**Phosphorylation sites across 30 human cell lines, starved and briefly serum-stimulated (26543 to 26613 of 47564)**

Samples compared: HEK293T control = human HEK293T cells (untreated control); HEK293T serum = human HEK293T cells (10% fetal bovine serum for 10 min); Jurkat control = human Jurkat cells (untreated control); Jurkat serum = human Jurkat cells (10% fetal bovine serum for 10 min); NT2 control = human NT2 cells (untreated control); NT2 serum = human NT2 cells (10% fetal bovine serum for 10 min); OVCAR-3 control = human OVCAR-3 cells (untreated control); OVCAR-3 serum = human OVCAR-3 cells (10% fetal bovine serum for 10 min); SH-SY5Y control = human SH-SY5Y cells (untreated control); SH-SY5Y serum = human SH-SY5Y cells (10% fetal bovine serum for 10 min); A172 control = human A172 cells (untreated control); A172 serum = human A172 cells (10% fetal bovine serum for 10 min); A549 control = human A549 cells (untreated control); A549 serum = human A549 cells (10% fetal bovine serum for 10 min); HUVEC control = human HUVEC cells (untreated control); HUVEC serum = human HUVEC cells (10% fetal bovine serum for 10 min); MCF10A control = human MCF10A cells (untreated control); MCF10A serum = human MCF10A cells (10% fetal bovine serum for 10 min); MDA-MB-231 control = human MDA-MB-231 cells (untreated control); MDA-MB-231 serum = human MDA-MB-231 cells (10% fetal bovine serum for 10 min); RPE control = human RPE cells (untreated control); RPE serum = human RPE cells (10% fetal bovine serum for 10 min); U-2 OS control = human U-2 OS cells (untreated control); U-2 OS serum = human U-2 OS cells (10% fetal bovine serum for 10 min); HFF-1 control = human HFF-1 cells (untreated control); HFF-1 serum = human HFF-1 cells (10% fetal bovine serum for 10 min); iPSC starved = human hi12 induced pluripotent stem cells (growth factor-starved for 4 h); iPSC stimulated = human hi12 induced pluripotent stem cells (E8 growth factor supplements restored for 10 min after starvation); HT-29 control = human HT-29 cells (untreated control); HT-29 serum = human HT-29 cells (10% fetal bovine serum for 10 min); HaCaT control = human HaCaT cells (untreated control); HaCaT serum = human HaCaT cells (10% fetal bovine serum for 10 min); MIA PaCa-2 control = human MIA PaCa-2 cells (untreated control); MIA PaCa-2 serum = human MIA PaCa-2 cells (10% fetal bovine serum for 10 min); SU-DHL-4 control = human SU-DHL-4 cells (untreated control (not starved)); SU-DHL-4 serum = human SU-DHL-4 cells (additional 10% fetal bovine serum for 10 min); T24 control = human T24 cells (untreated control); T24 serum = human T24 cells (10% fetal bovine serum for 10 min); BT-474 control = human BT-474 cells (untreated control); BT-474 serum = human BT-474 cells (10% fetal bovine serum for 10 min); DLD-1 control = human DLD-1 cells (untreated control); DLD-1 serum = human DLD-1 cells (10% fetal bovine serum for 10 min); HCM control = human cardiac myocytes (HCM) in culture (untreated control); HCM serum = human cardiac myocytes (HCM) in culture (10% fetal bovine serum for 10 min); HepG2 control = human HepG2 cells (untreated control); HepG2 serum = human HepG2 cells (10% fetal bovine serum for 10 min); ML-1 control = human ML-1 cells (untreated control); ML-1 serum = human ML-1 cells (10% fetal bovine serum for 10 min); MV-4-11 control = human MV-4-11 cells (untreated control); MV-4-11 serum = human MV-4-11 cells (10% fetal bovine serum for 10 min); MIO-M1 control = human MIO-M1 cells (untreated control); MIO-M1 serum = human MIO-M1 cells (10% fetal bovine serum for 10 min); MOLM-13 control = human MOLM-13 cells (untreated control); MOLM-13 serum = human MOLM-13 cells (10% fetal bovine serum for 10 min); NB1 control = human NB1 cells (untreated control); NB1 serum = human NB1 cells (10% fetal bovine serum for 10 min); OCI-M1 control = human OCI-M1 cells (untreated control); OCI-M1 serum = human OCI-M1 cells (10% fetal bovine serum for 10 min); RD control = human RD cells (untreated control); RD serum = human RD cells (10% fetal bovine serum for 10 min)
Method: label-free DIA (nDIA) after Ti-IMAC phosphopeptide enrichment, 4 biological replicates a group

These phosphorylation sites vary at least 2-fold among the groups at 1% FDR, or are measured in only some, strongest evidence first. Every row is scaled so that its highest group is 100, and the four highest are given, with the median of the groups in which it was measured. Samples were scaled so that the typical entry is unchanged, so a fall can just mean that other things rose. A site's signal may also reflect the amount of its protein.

| Symbol | Site | Accession | Protein name | Levels |
| --- | --- | --- | --- | --- |
| USP15 | Y580 | Q9Y4E8 | Ubiquitin carboxyl-terminal hydrolase 15 | OCI-M1 control (100), SU-DHL-4 control (31), RD control (24), MV-4-11 control (23), median of 12 (11) |
| ATXN7L3 | T339 | Q14CW9 | Ataxin-7-like protein 3 | NB1 serum (100), SH-SY5Y control (49), SH-SY5Y serum (29), RPE serum (29), median of 26 (6) |
| SOX17 | S334 | Q9H6I2 | Transcription factor SOX-17 | OVCAR-3 serum (100), OVCAR-3 control (95), HUVEC control (54), HUVEC serum (45), median of 8 (7) |
| MED16 | S326 | Q9Y2X0 | Mediator of RNA polymerase II transcription subunit 16 | MOLM-13 control (100), NT2 serum (95), SH-SY5Y serum (95), MOLM-13 serum (95), median of 60 (58) |
| CYB5R3 | Y80 | P00387 | NADH-cytochrome b5 reductase 3 | MV-4-11 serum (100), MV-4-11 control (94), MOLM-13 control (82), MOLM-13 serum (80), median of 18 (42) |
| THAP4 | S128 | Q8WY91 | Peroxynitrite isomerase THAP4 | iPSC stimulated (100), iPSC starved (69), NT2 control (49), MCF10A control (39), median of 28 (13) |
| SNRNP40 | T40 | Q96DI7 | U5 small nuclear ribonucleoprotein 40 kDa protein | ML-1 serum (100), MV-4-11 serum (79), MV-4-11 control (58), MIA PaCa-2 serum (56), median of 24 (25) |
| HNRNPH3 | S189 | P31942 | Heterogeneous nuclear ribonucleoprotein H3 | MOLM-13 serum (100), MOLM-13 control (92), OCI-M1 control (66), NB1 control (65), median of 30 (28) |
| DGCR8 | S377 | Q8WYQ5 | Microprocessor complex subunit DGCR8 | OCI-M1 serum (100), HEK293T serum (100), NT2 control (98), HEK293T control (96), median of 60 (53) |
| MED13 | S890 | Q9UHV7 | Mediator of RNA polymerase II transcription subunit 13 | HaCaT serum (100), HaCaT control (87), ML-1 serum (77), HT-29 control (75), median of 60 (45) |
| FAM117B | T396 | Q6P1L5 | Protein FAM117B | MIA PaCa-2 control (100), Jurkat control (81), OVCAR-3 control (74), NT2 control (74), median of 16 (47) |
| SAFB2 | S11 | Q14151 | Scaffold attachment factor B2 | SU-DHL-4 control (100), SU-DHL-4 serum (<1) |
| ZC3HC1 | S303 | Q86WB0 | Zinc finger C3HC-type protein 1 | MOLM-13 control (100), MOLM-13 serum (96), iPSC stimulated (94), MIA PaCa-2 serum (82), median of 28 (26) |
| E2F8 | T58 | A0AVK6 | Transcription factor E2F8 | DLD-1 serum (100), MOLM-13 control (91), MOLM-13 serum (90), DLD-1 control (89), median of 54 (44) |
| RFX7 | S771 | Q2KHR2 | DNA-binding protein RFX7 | SH-SY5Y serum (100), MCF10A serum (91), SU-DHL-4 control (70), U-2 OS control (51), median of 16 (17) |
| RNF40 | S585 | O75150 | E3 ubiquitin-protein ligase BRE1B | HEK293T serum (100), Jurkat serum (90), A172 control (77), SH-SY5Y control (70), median of 40 (29) |
| EIF3I | Y241 | Q13347 | Eukaryotic translation initiation factor 3 subunit I | NT2 control (100), MDA-MB-231 control (64), A549 serum (62), MDA-MB-231 serum (41), median of 22 (22) |
| SMC1A | S957 | Q14683 | Structural maintenance of chromosomes protein 1A | MOLM-13 serum (100), SU-DHL-4 serum (84), U-2 OS serum (77), MDA-MB-231 serum (70), median of 26 (30) |
| SLTM | S144 | Q9NWH9 | SAFB-like transcription modulator | HT-29 serum (100), HT-29 control (82), Jurkat control (74), OVCAR-3 control (67), median of 20 (24) |
| PUM1 | S209 | Q14671 | Pumilio homolog 1 | T24 control (100), NT2 control (99), T24 serum (97), HT-29 serum (90), median of 60 (56) |
| STAG2 | S1058 | Q8N3U4 | Cohesin subunit SA-2 | NB1 serum (100), NB1 control (98), MIO-M1 control (93), MIO-M1 serum (90), median of 58 (48) |
| FAM124A | Y431 | Q86V42 | Protein FAM124A | MOLM-13 serum (100), NB1 serum (87), NB1 control (82), iPSC starved (43), median of 24 (6) |
| SMARCD2 | S243 | Q92925 | SWI/SNF-related matrix-associated actin-dependent regulator of chromatin subfamily D member 2 | MCF10A control (100), MCF10A serum (86), NT2 control (81), NT2 serum (81), median of 42 (34) |
| EPB41L5 | S532 | Q9HCM4 | Band 4.1-like protein 5 | HUVEC control (100), NT2 control (80), SH-SY5Y control (76), HUVEC serum (70), median of 18 (36) |
| JAK2 | T525 | O60674 | Tyrosine-protein kinase JAK2 | MV-4-11 control (100), MV-4-11 serum (43), NB1 serum (36), SU-DHL-4 control (35), median of 32 (13) |
| TFG | S193 | Q92734 | Protein TFG | A172 serum (100), U-2 OS serum (93), HEK293T control (54), SH-SY5Y serum (50), median of 32 (16) |
| AGO3 | S825 | Q9H9G7 | Protein argonaute-3 | HUVEC control (100), SU-DHL-4 serum (85), HUVEC serum (80), T24 serum (80), median of 50 (23) |
| CAMSAP1 | S500 | Q5T5Y3 | Calmodulin-regulated spectrin-associated protein 1 | OVCAR-3 control (100), NB1 serum (55), OVCAR-3 serum (51), NB1 control (49), median of 26 (16) |
| AKAP12 | S1628 | Q02952 | A-kinase anchor protein 12 | HUVEC serum (100), HUVEC control (94), HCM serum (40), HCM control (37), median of 24 (6) |
| SRSF1 | S119 | Q07955 | Serine/arginine-rich splicing factor 1 | HEK293T serum (100), SH-SY5Y control (84), DLD-1 control (44), RD control (34), median of 36 (9) |
| ICE1 | S1664 | Q9Y2F5 | Little elongation complex subunit 1 | BT-474 control (100), BT-474 serum (76), Jurkat control (49), HepG2 control (49), median of 24 (15) |
| ERBB2 | Y877 | P04626 | Receptor tyrosine-protein kinase erbB-2 | BT-474 control (100), BT-474 serum (98), OVCAR-3 serum (8), iPSC stimulated (7), median of 8 (3) |
| RGL2 | T562 | O15211 | Ral guanine nucleotide dissociation stimulator-like 2 | NB1 serum (100), HUVEC serum (84), NB1 control (77), RPE serum (52), median of 16 (9) |
| NOP2 | S96 | P46087 | 28S rRNA (cytosine(4447)-C(5))-methyltransferase | HEK293T serum (100), HEK293T control (79), iPSC starved (60), iPSC stimulated (46), median of 18 (18) |
| KCTD12 | S207 | Q96CX2 | BTB/POZ domain-containing protein KCTD12 | HUVEC control (100), HUVEC serum (90), HEK293T serum (42), HEK293T control (37), median of 14 (14) |
| CNP | S170 | P09543 | 2',3'-cyclic-nucleotide 3'-phosphodiesterase | HepG2 control (100), HepG2 serum (96), A172 serum (94), A172 control (87), median of 60 (53) |
| SGIP1 | S550 | Q9BQI5 | SH3-containing GRB2-like protein 3-interacting protein 1 | HFF-1 serum (100), HFF-1 control (97), RPE control (38), RPE serum (18), median of 10 (9) |
| LDHA | S105 | P00338 | L-lactate dehydrogenase A chain | MV-4-11 control (100), MV-4-11 serum (97), Jurkat control (81), NT2 control (72), median of 18 (30) |
| MARK2 | S619 | Q7KZI7 | Serine/threonine-protein kinase MARK2 | HT-29 serum (100), HT-29 control (97), BT-474 serum (87), BT-474 control (69), median of 60 (39) |
| PSMD14 | S150 | O00487 | 26S proteasome non-ATPase regulatory subunit 14 | MOLM-13 control (100), ML-1 control (99), OCI-M1 serum (85), MOLM-13 serum (83), median of 18 (48) |
| BRD10 | S1395 | Q5HYC2 | Uncharacterized bromodomain-containing protein 10 | OCI-M1 control (100), OCI-M1 serum (99), SH-SY5Y serum (39), HCM serum (38), median of 24 (20) |
| C6orf132 | S438 | Q5T0Z8 | Uncharacterized protein C6orf132 | OVCAR-3 control (100), OVCAR-3 serum (76), HaCaT control (51), HaCaT serum (25), median of 10 (8) |
| VPS13D | S2455 | Q5THJ4 | Intermembrane lipid transfer protein VPS13D | HaCaT serum (100), SU-DHL-4 serum (65), ML-1 serum (51), SU-DHL-4 control (49), median of 18 (19) |
| GTF3C3 | S43 | Q9Y5Q9 | General transcription factor 3C polypeptide 3 | A549 serum (100), A549 control (100), HepG2 serum (97), HEK293T serum (90), median of 60 (45) |
| EIF4EBP1 | S101 | Q13541 | Eukaryotic translation initiation factor 4E-binding protein 1 | A549 control (100), A549 serum (81), iPSC starved (71), HEK293T serum (70), median of 60 (42) |
| ZNF496 | S299 | Q96IT1 | Zinc finger protein 496 | U-2 OS serum (100), iPSC stimulated (77), NT2 serum (59), iPSC starved (54), median of 14 (41) |
| MICAL2 | S631 | O94851 | [F-actin]-monooxygenase MICAL2 | HCM control (100), U-2 OS serum (86), MIO-M1 serum (85), HCM serum (81), median of 18 (25) |
| NCOA2 | S660 | Q15596 | Nuclear receptor coactivator 2 | MV-4-11 control (100), MV-4-11 serum (85), MOLM-13 control (45), MOLM-13 serum (20), median of 8 (15) |
| ZNF281 | S238 | Q9Y2X9 | Zinc finger protein 281 | A549 serum (100), DLD-1 serum (87), ML-1 serum (56), MIO-M1 serum (47), median of 10 (3) |
| PRR12 | S386 | Q9ULL5 | Proline-rich protein 12 | HFF-1 serum (100), RPE serum (86), HCM serum (73), SH-SY5Y control (68), median of 60 (33) |
| STRIP1 | S335 | Q5VSL9 | Striatin-interacting protein 1 | HFF-1 control (100), HFF-1 serum (68), HCM control (47), RPE control (47), median of 60 (30) |
| TOMM34 | S146 | Q15785 | Mitochondrial import receptor subunit TOM34 | MIO-M1 serum (100), MIO-M1 control (72), HT-29 control (56), HT-29 serum (54), median of 22 (12) |
| PTPN22 | S449 | Q9Y2R2 | Tyrosine-protein phosphatase non-receptor type 22 | SU-DHL-4 serum (100), SU-DHL-4 control (100), OCI-M1 control (39), OCI-M1 serum (31), median of 14 (13) |
| DHX34 | S20 | Q14147 | Probable ATP-dependent RNA helicase DHX34 | T24 serum (100), HaCaT serum (64), HT-29 serum (61), MIA PaCa-2 serum (48), median of 18 (22) |
| CLTC | Y634 | Q00610 | Clathrin heavy chain 1 | SU-DHL-4 control (100), SU-DHL-4 serum (86), OCI-M1 control (74), OCI-M1 serum (67), median of 16 (13) |
| AKAP12 | S364 | Q02952 | A-kinase anchor protein 12 | HCM serum (100), HCM control (84), HFF-1 serum (55), HFF-1 control (49), median of 24 (20) |
| RB1CC1 | S253 | Q8TDY2 | RB1-inducible coiled-coil protein 1 | ML-1 control (100), MIO-M1 control (99), HCM control (87), T24 control (85), median of 34 (32) |
| MED15 | T603 | Q96RN5 | Mediator of RNA polymerase II transcription subunit 15 | MV-4-11 control (100), NB1 control (86), NB1 serum (84), DLD-1 control (77), median of 60 (35) |
| ESS2 | T107 | Q96DF8 | Splicing factor ESS-2 homolog | SH-SY5Y serum (100), MDA-MB-231 control (37), HEK293T serum (25), SH-SY5Y control (24), median of 14 (7) |
| AHNAK2 | S795 | Q8IVF2 | Protein AHNAK2 | HCM control (100), HCM serum (82), MCF10A serum (74), A172 serum (64), median of 14 (30) |
| KDM1B | S17 | Q8NB78 | Lysine-specific histone demethylase 2 | MOLM-13 serum (100), Jurkat control (100), DLD-1 serum (97), HEK293T serum (97), median of 60 (53) |
| EIF4G3 | S1409 | O43432 | Eukaryotic translation initiation factor 4 gamma 3 | RPE serum (100), Jurkat serum (92), HUVEC serum (92), HUVEC control (91), median of 60 (36) |
| NHSL3 | S319 | Q9P206 | NHS-like protein 3 | OVCAR-3 control (100), OVCAR-3 serum (80), RPE serum (37), ML-1 serum (36), median of 18 (11) |
| SYNRG | S935 | Q9UMZ2 | Synergin gamma | BT-474 serum (100), BT-474 control (100), HT-29 control (95), HT-29 serum (88), median of 60 (33) |
| RHBDF2 | S28 | Q6PJF5 | Inactive rhomboid protein 2 | ML-1 serum (100), ML-1 control (13), HCM control (8), HCM serum (7), median of 14 (1) |
| TTC39B | S524 | Q5VTQ0 | Tetratricopeptide repeat protein 39B | MCF10A control (100), MCF10A serum (58), OVCAR-3 control (25), OVCAR-3 serum (23), median of 20 (7) |
| KIZ | S271 | Q2M2Z5 | Centrosomal protein kizuna | MV-4-11 serum (100), HEK293T control (89), RD control (81), RD serum (69), median of 26 (21) |
| FUBP1 | S84 | Q96AE4 | Far upstream element-binding protein 1 | Jurkat serum (100), OCI-M1 serum (57), MDA-MB-231 serum (43), NT2 control (41), median of 18 (20) |
| USP43 | S969 | Q70EL4 | Ubiquitin carboxyl-terminal hydrolase 43 | DLD-1 control (100), HaCaT control (90), DLD-1 serum (31), BT-474 control (27), median of 12 (21) |
| OTUD4 | S905 | Q01804 | OTU domain-containing protein 4 | OVCAR-3 serum (100), OVCAR-3 control (99), iPSC starved (67), ML-1 serum (37), median of 10 (34) |
| ARHGAP23 | S610 | Q9P227 | Rho GTPase-activating protein 23 | ML-1 serum (100), HaCaT serum (88), HFF-1 serum (76), A172 serum (66), median of 16 (51) |